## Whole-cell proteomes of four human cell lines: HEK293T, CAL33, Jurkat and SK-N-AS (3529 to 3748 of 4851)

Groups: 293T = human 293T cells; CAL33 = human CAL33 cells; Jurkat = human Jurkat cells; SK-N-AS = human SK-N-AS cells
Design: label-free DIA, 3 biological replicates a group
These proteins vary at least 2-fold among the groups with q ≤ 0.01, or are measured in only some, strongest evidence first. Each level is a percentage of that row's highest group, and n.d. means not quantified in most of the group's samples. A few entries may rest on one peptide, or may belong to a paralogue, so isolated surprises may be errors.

Ubiquitin-conjugating enzyme E2 K (UBE2K); 293T = 61, CAL33 = 100, Jurkat = 45, SK-N-AS = 79
CASP8-associated protein 2 (CASP8AP2); 293T = 23, CAL33 = 28, Jurkat = 100, SK-N-AS = 25
Large ribosomal subunit protein mL53 (MRPL53); 293T = 77, CAL33 = 61, Jurkat = 42, SK-N-AS = 100
Zinc finger CCCH domain-containing protein 8 (ZC3H8); 293T = 70, CAL33 = 37, Jurkat = 100, SK-N-AS = 49
Rho-related BTB domain-containing protein 3 (RHOBTB3); 293T = 16, CAL33 = 18, Jurkat = n.d., SK-N-AS = 100
tRNA (cytosine(38)-C(5))-methyltransferase (TRDMT1); 293T = 100, CAL33 = 32, Jurkat = 60, SK-N-AS = 70
Interferon regulatory factor 2 (IRF2); 293T = 22, CAL33 = 69, Jurkat = 60, SK-N-AS = 100
Large ribosomal subunit protein mL62 (MRPL58); 293T = 95, CAL33 = 100, Jurkat = 45, SK-N-AS = 80
Divergent protein kinase domain 2A (DIPK2A); 293T = 100, CAL33 = 29, Jurkat = 26, SK-N-AS = n.d.
Neuromedin-B (NMB); 293T = 36, CAL33 = 100, Jurkat = 24, SK-N-AS = 75
Fucose-1-phosphate guanylyltransferase (FPGT); 293T = 100, CAL33 = 73, Jurkat = 38, SK-N-AS = 64
Protein phosphatase EYA3 (EYA3); 293T = 100, CAL33 = 60, Jurkat = 49, SK-N-AS = 47
Solute carrier family 12 member 9 (SLC12A9); 293T = 79, CAL33 = 93, Jurkat = 31, SK-N-AS = 100
Cyclin-dependent kinases regulatory subunit 2 (CKS2); 293T = 100, CAL33 = 28, Jurkat = 78, SK-N-AS = 36
Vacuolar protein-sorting-associated protein 36 (VPS36); 293T = 51, CAL33 = 46, Jurkat = 100, SK-N-AS = 64
Protein yippee-like 5 (YPEL5); 293T = 58, CAL33 = 64, Jurkat = 36, SK-N-AS = 100
Inorganic pyrophosphatase (PPA1); 293T = 100, CAL33 = 76, Jurkat = 72, SK-N-AS = 47
Protein YIPF5 (YIPF5); 293T = 47, CAL33 = 45, Jurkat = 40, SK-N-AS = 100
BCL2/adenovirus E1B 19 kDa protein-interacting protein 3-like (BNIP3L); 293T = 34, CAL33 = 36, Jurkat = 100, SK-N-AS = 53
E3 ubiquitin-protein ligase UBR3 (UBR3); 293T = 31, CAL33 = 100, Jurkat = 43, SK-N-AS = 44
Serine palmitoyltransferase 3 (SPTLC3); 293T = 25, CAL33 = 100, Jurkat = n.d., SK-N-AS = n.d.
DNA repair protein RAD50 (RAD50); 293T = 100, CAL33 = 95, Jurkat = 68, SK-N-AS = 46
Fanconi anemia group J protein (BRIP1); 293T = 100, CAL33 = 37, Jurkat = 74, SK-N-AS = 39
Vacuolar protein sorting-associated protein 33A (VPS33A); 293T = 87, CAL33 = 45, Jurkat = 68, SK-N-AS = 100
Probable ATP-dependent RNA helicase DDX41 (DDX41); 293T = 73, CAL33 = 50, Jurkat = 100, SK-N-AS = 58
Microtubule-associated protein 1S (MAP1S); 293T = 92, CAL33 = 45, Jurkat = 76, SK-N-AS = 100
Protein ARK2N (ARK2N); 293T = 62, CAL33 = 37, Jurkat = 72, SK-N-AS = 100
Nucleolar complex protein 3 homolog (NOC3L); 293T = 100, CAL33 = 46, Jurkat = 52, SK-N-AS = 91
Alpha-1,6-mannosylglycoprotein 6-beta-N-acetylglucosaminyltransferase A (MGAT5); 293T = 66, CAL33 = 32, Jurkat = 64, SK-N-AS = 100
La-related protein 4B (LARP4B); 293T = 100, CAL33 = 97, Jurkat = 45, SK-N-AS = 74
Vacuolar protein sorting-associated protein 28 homolog (VPS28); 293T = 48, CAL33 = 69, Jurkat = 76, SK-N-AS = 100
Histone-lysine N-methyltransferase SETD1A (SETD1A); 293T = 100, CAL33 = 42, Jurkat = 86, SK-N-AS = 66
AKT-interacting protein (AKTIP); 293T = 97, CAL33 = 93, Jurkat = 36, SK-N-AS = 100
PHD and RING finger domain-containing protein 1 (PHRF1); 293T = 46, CAL33 = 100, Jurkat = 92, SK-N-AS = 59
CXADR-like membrane protein (CLMP); 293T = n.d., CAL33 = 28, Jurkat = n.d., SK-N-AS = 100
Integrin alpha-8 (ITGA8); 293T = 22, CAL33 = n.d., Jurkat = 20, SK-N-AS = 100
Transport and Golgi organization protein 6 homolog (TANGO6); 293T = 100, CAL33 = 38, Jurkat = 53, SK-N-AS = 58
Tumor protein p63-regulated gene 1-like protein (TPRG1L); 293T = 35, CAL33 = 100, Jurkat = 25, SK-N-AS = 43
N-acetyltransferase ESCO2 (ESCO2); 293T = 41, CAL33 = 50, Jurkat = 100, SK-N-AS = 57
Serine/threonine-protein phosphatase 2A activator (PTPA); 293T = 48, CAL33 = 100, Jurkat = 79, SK-N-AS = 52
Phospholipase D1 (PLD1); 293T = 31, CAL33 = 100, Jurkat = 17, SK-N-AS = 33
Biogenesis of lysosome-related organelles complex 1 subunit 5 (BLOC1S5); 293T = 45, CAL33 = 37, Jurkat = 100, SK-N-AS = 73
Sodium channel modifier 1 (SCNM1); 293T = 100, CAL33 = 66, Jurkat = 35, SK-N-AS = 36
Plasma membrane ascorbate-dependent reductase CYBRD1 (CYBRD1); 293T = 26, CAL33 = 100, Jurkat = 64, SK-N-AS = 80
Histidine--tRNA ligase, mitochondrial (HARS2); 293T = 42, CAL33 = 59, Jurkat = 59, SK-N-AS = 100
Uroporphyrinogen-III synthase (Mgu); 293T = 63, CAL33 = 39, Jurkat = 100, SK-N-AS = 76
Chromosome 17 open reading frame 49 (C17orf49); 293T = 100, CAL33 = 72, Jurkat = 61, SK-N-AS = 25
4-aminobutyrate aminotransferase, mitochondrial (ABAT); 293T = 37, CAL33 = 100, Jurkat = 73, SK-N-AS = 77
Protein arginine N-methyltransferase 6 (PRMT6); 293T = 97, CAL33 = 37, Jurkat = 25, SK-N-AS = 100
Aflatoxin B1 aldehyde reductase member 2 (AKR7A2); 293T = 58, CAL33 = 76, Jurkat = 100, SK-N-AS = 40
DnaJ homolog subfamily B member 1 (DNAJB1); 293T = 43, CAL33 = 100, Jurkat = 77, SK-N-AS = 53
WASH complex subunit 2A (WASHC2A); 293T = 62, CAL33 = 55, Jurkat = 47, SK-N-AS = 100
Nucleotide sugar transporter SLC35B4 (SLC35B4); 293T = 53, CAL33 = 20, Jurkat = 64, SK-N-AS = 100
Phosphatidylethanolamine-binding protein 1 (PEBP1); 293T = 68, CAL33 = 46, Jurkat = 66, SK-N-AS = 100
3'(2'),5'-bisphosphate nucleotidase 1 (BPNT1); 293T = 91, CAL33 = 47, Jurkat = 91, SK-N-AS = 100
Kinesin-like protein KIF14 (KIF14); 293T = 58, CAL33 = 57, Jurkat = 42, SK-N-AS = 100
Ubiquitin carboxyl-terminal hydrolase 13 (USP13); 293T = 62, CAL33 = 37, Jurkat = 100, SK-N-AS = 92
Abl interactor 2 (ABI2); 293T = 49, CAL33 = 42, Jurkat = 50, SK-N-AS = 100
RNA-binding protein Nova-1 (NOVA1); 293T = 62, CAL33 = 34, Jurkat = 29, SK-N-AS = 100
Adrenodoxin, mitochondrial (FDX1); 293T = 100, CAL33 = 92, Jurkat = 74, SK-N-AS = 35
Heat shock factor protein 1 (HSF1); 293T = 50, CAL33 = 100, Jurkat = 79, SK-N-AS = 98
Stromal membrane-associated protein 1 (SMAP1); 293T = 100, CAL33 = 80, Jurkat = 46, SK-N-AS = 83
TP53-binding protein 1 (TP53BP1); 293T = 48, CAL33 = 54, Jurkat = 47, SK-N-AS = 100
Zinc finger BED domain-containing protein 4 (ZBED4); 293T = 43, CAL33 = 29, Jurkat = 100, SK-N-AS = 20
2-(3-amino-3-carboxypropyl)histidine synthase subunit 1 (DPH1); 293T = 100, CAL33 = 79, Jurkat = 42, SK-N-AS = 58
Cell division cycle-associated protein 2 (CDCA2); 293T = 58, CAL33 = 43, Jurkat = 100, SK-N-AS = 51
Centrosomal protein of 97 kDa (CEP97); 293T = 46, CAL33 = 60, Jurkat = 100, SK-N-AS = 62
Methionine adenosyltransferase 2 subunit beta (MAT2B); 293T = 57, CAL33 = 78, Jurkat = 100, SK-N-AS = 48
Collectin-12 (COLEC12); 293T = 100, CAL33 = n.d., Jurkat = n.d., SK-N-AS = 26
Mothers against decapentaplegic homolog 1 (SMAD1); 293T = 63, CAL33 = 41, Jurkat = 51, SK-N-AS = 100
Enhancer of mRNA-decapping protein 3 (EDC3); 293T = 100, CAL33 = 46, Jurkat = 76, SK-N-AS = 63
Glutamine--fructose-6-phosphate aminotransferase [isomerizing] 2 (GFPT2); 293T = 100, CAL33 = 30, Jurkat = n.d., SK-N-AS = 45
Cyclic AMP-dependent transcription factor ATF-6 beta (ATF6B); 293T = 75, CAL33 = 43, Jurkat = 100, SK-N-AS = 26
Protein inturned (INTU); 293T = 100, CAL33 = 29, Jurkat = n.d., SK-N-AS = 98
Rotatin (RTTN); 293T = 66, CAL33 = 34, Jurkat = 100, SK-N-AS = 91
PR domain zinc finger protein 10 (PRDM10); 293T = 59, CAL33 = 97, Jurkat = 100, SK-N-AS = 17
Adenosine 5'-monophosphoramidase HINT3 (HINT3); 293T = 100, CAL33 = 74, Jurkat = 72, SK-N-AS = 38
Enoyl-CoA hydratase, mitochondrial (ECHS1); 293T = 100, CAL33 = 98, Jurkat = 45, SK-N-AS = 97
Dual specificity tyrosine-phosphorylation-regulated kinase 1A (DYRK1A); 293T = 45, CAL33 = 47, Jurkat = 100, SK-N-AS = 69
Geranylgeranyl pyrophosphate synthase (GGPS1); 293T = 82, CAL33 = 41, Jurkat = 49, SK-N-AS = 100
Zinc finger protein 101 (ZNF101); 293T = n.d., CAL33 = 19, Jurkat = 100, SK-N-AS = n.d.
Acidic fibroblast growth factor intracellular-binding protein (FIBP); 293T = 58, CAL33 = 42, Jurkat = 100, SK-N-AS = 68
BTB/POZ domain-containing protein KCTD2 (KCTD2); 293T = 80, CAL33 = 30, Jurkat = 100, SK-N-AS = 90
Ubiquinone biosynthesis monooxygenase COQ6, mitochondrial (COQ6); 293T = 91, CAL33 = 100, Jurkat = 48, SK-N-AS = 64
Dihydrolipoyllysine-residue acetyltransferase component of pyruvate dehydrogenase complex, mitochondrial (DLAT); 293T = 89, CAL33 = 79, Jurkat = 100, SK-N-AS = 41
F-box only protein 11 (FBXO11); 293T = 100, CAL33 = 93, Jurkat = 36, SK-N-AS = 78
Transmembrane protein 192 (TMEM192); 293T = 71, CAL33 = 59, Jurkat = 44, SK-N-AS = 100
Zinc finger protein 408 (ZNF408); 293T = 19, CAL33 = 100, Jurkat = 80, SK-N-AS = 50
BTB/POZ domain-containing protein 1 (BTBD1); 293T = 100, CAL33 = 34, Jurkat = 38, SK-N-AS = 56
Trafficking protein particle complex subunit 14 (TRAPPC14); 293T = 23, CAL33 = 84, Jurkat = 24, SK-N-AS = 100
RNA-binding protein 6 (RBM6); 293T = 100, CAL33 = 49, Jurkat = 96, SK-N-AS = 59
Signal transducing adapter molecule 2 (STAM2); 293T = 48, CAL33 = 100, Jurkat = 42, SK-N-AS = 84
Band 4.1-like protein 4B (EPB41L4B); 293T = 27, CAL33 = 100, Jurkat = 18, SK-N-AS = n.d.
Large ribosomal subunit protein mL43 (MRPL43); 293T = 89, CAL33 = 100, Jurkat = 40, SK-N-AS = 73
TATA box-binding protein-associated factor RNA polymerase I subunit B (TAF1B); 293T = 59, CAL33 = 33, Jurkat = 100, SK-N-AS = 24
Profilin-3 (PFN3); 293T = 39, CAL33 = 60, Jurkat = 100, SK-N-AS = 67
Golgi SNAP receptor complex member 2 (GOSR2); 293T = 47, CAL33 = 45, Jurkat = 51, SK-N-AS = 100
COX assembly mitochondrial protein homolog (CMC1); 293T = 90, CAL33 = 38, Jurkat = 100, SK-N-AS = 66
ATP-dependent RNA helicase DDX39A (DDX39A); 293T = 48, CAL33 = 56, Jurkat = 100, SK-N-AS = 64
Dual specificity mitogen-activated protein kinase kinase 5 (MAP2K5); 293T = 35, CAL33 = 56, Jurkat = 100, SK-N-AS = 89
Membrane-associated guanylate kinase, WW and PDZ domain-containing protein 1 (MAGI1); 293T = 100, CAL33 = 26, Jurkat = 69, SK-N-AS = 89
Actin-related protein 2/3 complex subunit 5-like protein (ARPC5L); 293T = 40, CAL33 = 100, Jurkat = 46, SK-N-AS = 58
DNA polymerase beta (POLB); 293T = 81, CAL33 = 43, Jurkat = 100, SK-N-AS = 80
A-kinase anchor protein 8-like (AKAP8L); 293T = 100, CAL33 = 86, Jurkat = 96, SK-N-AS = 49
MAP kinase-interacting serine/threonine-protein kinase 2 (MKNK2); 293T = 35, CAL33 = 100, Jurkat = 28, SK-N-AS = 22
Syntaxin-12 (STX12); 293T = 100, CAL33 = 46, Jurkat = 52, SK-N-AS = 63
Eukaryotic translation initiation factor 1A, Y-chromosomal (EIF1AY); 293T = 98, CAL33 = 100, Jurkat = 56, SK-N-AS = 40
Sodium-dependent phosphate transporter 1 (SLC20A1); 293T = 63, CAL33 = 100, Jurkat = 46, SK-N-AS = 80
Protein CBFA2T2 (CBFA2T2); 293T = 71, CAL33 = 63, Jurkat = 100, SK-N-AS = 28
Membrane-associated guanylate kinase, WW and PDZ domain-containing protein 3 (MAGI3); 293T = 86, CAL33 = 71, Jurkat = 23, SK-N-AS = 100
DNA repair protein XRCC3 (XRCC3); 293T = 100, CAL33 = 77, Jurkat = 90, SK-N-AS = 40
Histone acetyltransferase p300 (EP300); 293T = 98, CAL33 = 100, Jurkat = 73, SK-N-AS = 42
Asparagine--tRNA ligase, cytoplasmic (NARS1); 293T = 46, CAL33 = 50, Jurkat = 89, SK-N-AS = 100
Thiosulfate:glutathione sulfurtransferase (TSTD1); 293T = 26, CAL33 = 31, Jurkat = 100, SK-N-AS = 28
TIR domain-containing adapter molecule 1 (TICAM1); 293T = n.d., CAL33 = 100, Jurkat = 24, SK-N-AS = 60
Nuclear envelope integral membrane protein 1 (NEMP1); 293T = 100, CAL33 = 92, Jurkat = 37, SK-N-AS = 23
Tetratricopeptide repeat protein 38 (TTC38); 293T = 100, CAL33 = 46, Jurkat = 25, SK-N-AS = 23
DCN1-like protein 4 (DCUN1D4); 293T = 100, CAL33 = 77, Jurkat = 34, SK-N-AS = 94
Phospholipid-transporting ATPase IA (ATP8A1); 293T = 82, CAL33 = 20, Jurkat = 45, SK-N-AS = 100
Dedicator of cytokinesis protein 1 (DOCK1); 293T = 57, CAL33 = 39, Jurkat = 27, SK-N-AS = 100
DNA-3-methyladenine glycosylase (MPG); 293T = 100, CAL33 = 88, Jurkat = 48, SK-N-AS = 65
Transmembrane protein 41A (TMEM41A); 293T = 42, CAL33 = 100, Jurkat = 37, SK-N-AS = 52
Inositol polyphosphate 5-phosphatase K (INPP5K); 293T = 48, CAL33 = 64, Jurkat = 100, SK-N-AS = 39
Tyrosine--tRNA ligase, cytoplasmic (YARS1); 293T = 100, CAL33 = 57, Jurkat = 72, SK-N-AS = 48
Metalloreductase STEAP3 (STEAP3); 293T = 100, CAL33 = 90, Jurkat = 21, SK-N-AS = 59
BTB/POZ domain-containing protein 2 (BTBD2); 293T = 43, CAL33 = 100, Jurkat = 53, SK-N-AS = 55
CD320 antigen (CD320); 293T = 100, CAL33 = 34, Jurkat = 46, SK-N-AS = 100
LIM domain-binding protein 1 (LDB1); 293T = 57, CAL33 = 35, Jurkat = 100, SK-N-AS = 73
PHD finger protein 1 (PHF1); 293T = n.d., CAL33 = 100, Jurkat = 25, SK-N-AS = 34
TBC1 domain family member 22A (TBC1D22A); 293T = 43, CAL33 = 100, Jurkat = 76, SK-N-AS = 54
Large ribosomal subunit protein bL32m (MRPL32); 293T = 77, CAL33 = 100, Jurkat = 44, SK-N-AS = 58
Actin-related protein 6 (ACTR6); 293T = 100, CAL33 = 44, Jurkat = 68, SK-N-AS = 45
Pterin-4-alpha-carbinolamine dehydratase 2 (PCBD2); 293T = 40, CAL33 = 92, Jurkat = 100, SK-N-AS = 84
KH domain-containing RNA-binding protein QKI (QKI); 293T = 100, CAL33 = 56, Jurkat = 38, SK-N-AS = 75
Centromere protein X (CENPX); 293T = 47, CAL33 = 36, Jurkat = 100, SK-N-AS = 33
TELO2-interacting protein 1 homolog (TTI1); 293T = 46, CAL33 = 82, Jurkat = 100, SK-N-AS = 97
NudC domain-containing protein 2 (NUDCD2); 293T = 47, CAL33 = 49, Jurkat = 100, SK-N-AS = 47
Histone acetyltransferase type B catalytic subunit (HAT1); 293T = 80, CAL33 = 59, Jurkat = 100, SK-N-AS = 49
Transcription factor E2F6 (E2F6); 293T = 100, CAL33 = 43, Jurkat = 71, SK-N-AS = 35
Transmembrane emp24 domain-containing protein 10 (TMED10); 293T = 49, CAL33 = 48, Jurkat = 48, SK-N-AS = 100
Histone H2B type 1-K (H2BC12/H2BC12L/H2BC5/…); 293T = 45, CAL33 = 42, Jurkat = 100, SK-N-AS = 41
m7GpppX diphosphatase (DCPS); 293T = 53, CAL33 = 100, Jurkat = 66, SK-N-AS = 48
Cyclin-dependent kinase 16 (CDK16); 293T = 100, CAL33 = 71, Jurkat = 39, SK-N-AS = 72
Sodium-dependent phosphate transporter 2 (SLC20A2); 293T = 37, CAL33 = 100, Jurkat = 34, SK-N-AS = 52
BCL-6 corepressor-like protein 1 (BCORL1); 293T = 100, CAL33 = n.d., Jurkat = 27, SK-N-AS = 69
Large ribosomal subunit protein bL35m (MRPL35); 293T = 62, CAL33 = 100, Jurkat = 35, SK-N-AS = 50
Protein GPR108 (GPR108); 293T = 33, CAL33 = 80, Jurkat = 45, SK-N-AS = 100
Serine/threonine-protein kinase RIO1 (RIOK1); 293T = 100, CAL33 = 43, Jurkat = 82, SK-N-AS = 54
Cell division control protein 42 homolog (CDC42); 293T = 42, CAL33 = 91, Jurkat = 82, SK-N-AS = 100
Porimin (TMEM123); 293T = 30, CAL33 = 100, Jurkat = 39, SK-N-AS = 52
Transcription elongation factor, mitochondrial (TEFM); 293T = 77, CAL33 = 100, Jurkat = 61, SK-N-AS = 30
Cyclin-L1 (CCNL1); 293T = 37, CAL33 = 72, Jurkat = 100, SK-N-AS = 55
Centromere-associated protein E (CENPE); 293T = 100, CAL33 = 42, Jurkat = 57, SK-N-AS = 58
Protein mono-ADP-ribosyltransferase PARP14 (PARP14); 293T = 29, CAL33 = 100, Jurkat = 54, SK-N-AS = 71
Regulator of G-protein signaling 19 (RGS19); 293T = 60, CAL33 = 100, Jurkat = 73, SK-N-AS = 34
SRSF protein kinase 2 (SRPK2); 293T = 48, CAL33 = 62, Jurkat = 100, SK-N-AS = 51
STING ER exit protein (STEEP1); 293T = 100, CAL33 = 55, Jurkat = 50, SK-N-AS = 43
C2 domain-containing protein 5 (C2CD5); 293T = 59, CAL33 = 38, Jurkat = 100, SK-N-AS = 50
M-phase-specific PLK1-interacting protein (MPLKIP); 293T = 62, CAL33 = 70, Jurkat = 100, SK-N-AS = 38
Histone acetyltransferase KAT6A (KAT6A); 293T = 84, CAL33 = 32, Jurkat = 100, SK-N-AS = 34
ERO1-like protein alpha (ERO1A); 293T = 50, CAL33 = 100, Jurkat = 74, SK-N-AS = 77
Glucosamine 6-phosphate N-acetyltransferase (GNPNAT1); 293T = 42, CAL33 = 48, Jurkat = 48, SK-N-AS = 100
Plexin-A1 (PLXNA1); 293T = 47, CAL33 = 100, Jurkat = 42, SK-N-AS = 48
Receptor-interacting serine/threonine-protein kinase 2 (RIPK2); 293T = 45, CAL33 = 100, Jurkat = n.d., SK-N-AS = 48
Protein NEDD1 (NEDD1); 293T = 51, CAL33 = 73, Jurkat = 100, SK-N-AS = 39
RNA/RNP complex-1-interacting phosphatase (DUSP11); 293T = 75, CAL33 = 100, Jurkat = 48, SK-N-AS = 40
Lon protease homolog, mitochondrial (LONP1); 293T = 45, CAL33 = 65, Jurkat = 87, SK-N-AS = 100
Ribosomal protein uL24-like (RPL26L1); 293T = 61, CAL33 = 26, Jurkat = 76, SK-N-AS = 100
Lethal(2) giant larvae protein homolog 1 (LLGL1); 293T = 100, CAL33 = 73, Jurkat = 43, SK-N-AS = 50
Putative RNA-binding protein Luc7-like 2 (LUC7L2); 293T = 100, CAL33 = 44, Jurkat = 91, SK-N-AS = 67
Zinc finger MYM-type protein 2 (ZMYM2); 293T = 49, CAL33 = 54, Jurkat = 81, SK-N-AS = 100
Usherin (USH2A); 293T = 55, CAL33 = 29, Jurkat = n.d., SK-N-AS = 100
Regulator of cell cycle RGCC (RGCC); 293T = 22, CAL33 = n.d., Jurkat = 100, SK-N-AS = n.d.
Thioredoxin, mitochondrial (TXN2); 293T = 90, CAL33 = 100, Jurkat = 74, SK-N-AS = 44
Centrosomal protein of 44 kDa (CEP44); 293T = 38, CAL33 = 52, Jurkat = 68, SK-N-AS = 100
Basigin (BSG); 293T = 100, CAL33 = 91, Jurkat = 50, SK-N-AS = 47
Translocating chain-associated membrane protein 2 (TRAM2); 293T = 45, CAL33 = 30, Jurkat = 51, SK-N-AS = 100
tRNA N(3)-cytidine methyltransferase METTL8, mitochondrial (METTL8); 293T = 71, CAL33 = 100, Jurkat = 32, SK-N-AS = 40
Zinc finger protein 281 (ZNF281); 293T = 100, CAL33 = 39, Jurkat = 65, SK-N-AS = 65
Rab GTPase-binding effector protein 1 (RABEP1); 293T = 98, CAL33 = 79, Jurkat = 100, SK-N-AS = 49
DNA-directed RNA polymerase, mitochondrial (POLRMT); 293T = 100, CAL33 = 52, Jurkat = 63, SK-N-AS = 44
Rhotekin (RTKN); 293T = 39, CAL33 = 100, Jurkat = 23, SK-N-AS = 19
Carbohydrate sulfotransferase 12 (CHST12); 293T = 39, CAL33 = 28, Jurkat = 100, SK-N-AS = 44
Methylmalonyl-CoA epimerase, mitochondrial (MCEE); 293T = 58, CAL33 = 25, Jurkat = 100, SK-N-AS = 59
Ubiquitin carboxyl-terminal hydrolase 31 (USP31); 293T = 21, CAL33 = 100, Jurkat = 18, SK-N-AS = 32
Ectonucleoside triphosphate diphosphohydrolase 6 (ENTPD6); 293T = 38, CAL33 = 100, Jurkat = 20, SK-N-AS = 80
Replication factor C subunit 4 (RFC4); 293T = 62, CAL33 = 56, Jurkat = 100, SK-N-AS = 45
Trinucleotide repeat-containing gene 6A protein (TNRC6A); 293T = 82, CAL33 = 100, Jurkat = 43, SK-N-AS = 99
Dual specificity mitogen-activated protein kinase kinase 4 (MAP2K4); 293T = 77, CAL33 = 100, Jurkat = 46, SK-N-AS = 43
Protein MIS12 homolog (MIS12); 293T = 72, CAL33 = 52, Jurkat = 100, SK-N-AS = 46
Cytosolic phospholipase A2 (PLA2G4A); 293T = 100, CAL33 = 63, Jurkat = 21, SK-N-AS = 24
ATPase family AAA domain-containing protein 2B (ATAD2B); 293T = 73, CAL33 = 41, Jurkat = 100, SK-N-AS = 38
Centromere protein O (CENPO); 293T = 74, CAL33 = 33, Jurkat = 100, SK-N-AS = 46
Ribosome quality control complex subunit NEMF (NEMF); 293T = 71, CAL33 = 70, Jurkat = 47, SK-N-AS = 100
Microtubule-associated protein 2 (MAP2); 293T = 23, CAL33 = 31, Jurkat = 17, SK-N-AS = 100
Glutaredoxin-2, mitochondrial (GLRX2); 293T = 100, CAL33 = 59, Jurkat = 28, SK-N-AS = 99
COP9 signalosome complex subunit 7b (COPS7B); 293T = 83, CAL33 = 42, Jurkat = 100, SK-N-AS = 98
NPC intracellular cholesterol transporter 1 (NPC1); 293T = 74, CAL33 = 100, Jurkat = 48, SK-N-AS = 46
Syntaxin-3 (STX3); 293T = 64, CAL33 = 100, Jurkat = 41, SK-N-AS = 40
Large ribosomal subunit protein bL19m (MRPL19); 293T = 79, CAL33 = 100, Jurkat = 44, SK-N-AS = 71
Nuclear receptor coactivator 4 (NCOA4); 293T = 62, CAL33 = 100, Jurkat = 40, SK-N-AS = 41
Uncharacterized protein KIAA1143 (KIAA1143); 293T = 63, CAL33 = 37, Jurkat = 100, SK-N-AS = 42
Sec1 family domain-containing protein 2 (SCFD2); 293T = 46, CAL33 = 51, Jurkat = 100, SK-N-AS = 64
Myeloid leukemia factor 1 (MLF1); 293T = 100, CAL33 = n.d., Jurkat = n.d., SK-N-AS = 24
Protein Jumonji (JARID2); 293T = 46, CAL33 = 27, Jurkat = 100, SK-N-AS = 25
Acyl-protein thioesterase 1 (LYPLA1); 293T = 47, CAL33 = 100, Jurkat = 54, SK-N-AS = 64
Decapping and exoribonuclease protein (DXO); 293T = 100, CAL33 = 50, Jurkat = 26, SK-N-AS = 69
Phosphatidylinositol 4-phosphate 5-kinase type-1 alpha (PIP5K1A); 293T = 100, CAL33 = 42, Jurkat = 74, SK-N-AS = 73
Protein fem-1 homolog A (FEM1A); 293T = 100, CAL33 = 56, Jurkat = 23, SK-N-AS = 60
Membrane-associated phosphatidylinositol transfer protein 2 (PITPNM2); 293T = 21, CAL33 = 37, Jurkat = 100, SK-N-AS = 38
Protein deacetylase HDAC6 (HDAC6); 293T = 49, CAL33 = 35, Jurkat = 100, SK-N-AS = 77
Alpha-soluble NSF attachment protein (NAPA); 293T = 48, CAL33 = 68, Jurkat = 100, SK-N-AS = 72
RNA-binding protein FXR1 (FXR1); 293T = 50, CAL33 = 100, Jurkat = 67, SK-N-AS = 86
Spindle and centriole-associated protein 1 (SPICE1); 293T = 39, CAL33 = 100, Jurkat = 88, SK-N-AS = 51
Muscleblind-like protein 3 (MBNL3); 293T = 100, CAL33 = 43, Jurkat = 55, SK-N-AS = 24
Adenylate cyclase type 7 (ADCY7); 293T = n.d., CAL33 = 100, Jurkat = 96, SK-N-AS = 18
Guanine nucleotide exchange factor C9orf72 (C9orf72); 293T = 72, CAL33 = 25, Jurkat = 76, SK-N-AS = 100
Claspin (CLSPN); 293T = 100, CAL33 = 53, Jurkat = 87, SK-N-AS = 45
DNA-binding protein RFXANK (RFXANK); 293T = 80, CAL33 = 37, Jurkat = 100, SK-N-AS = 78
Eukaryotic translation initiation factor 1A, X-chromosomal (EIF1AX); 293T = 84, CAL33 = 100, Jurkat = 42, SK-N-AS = 49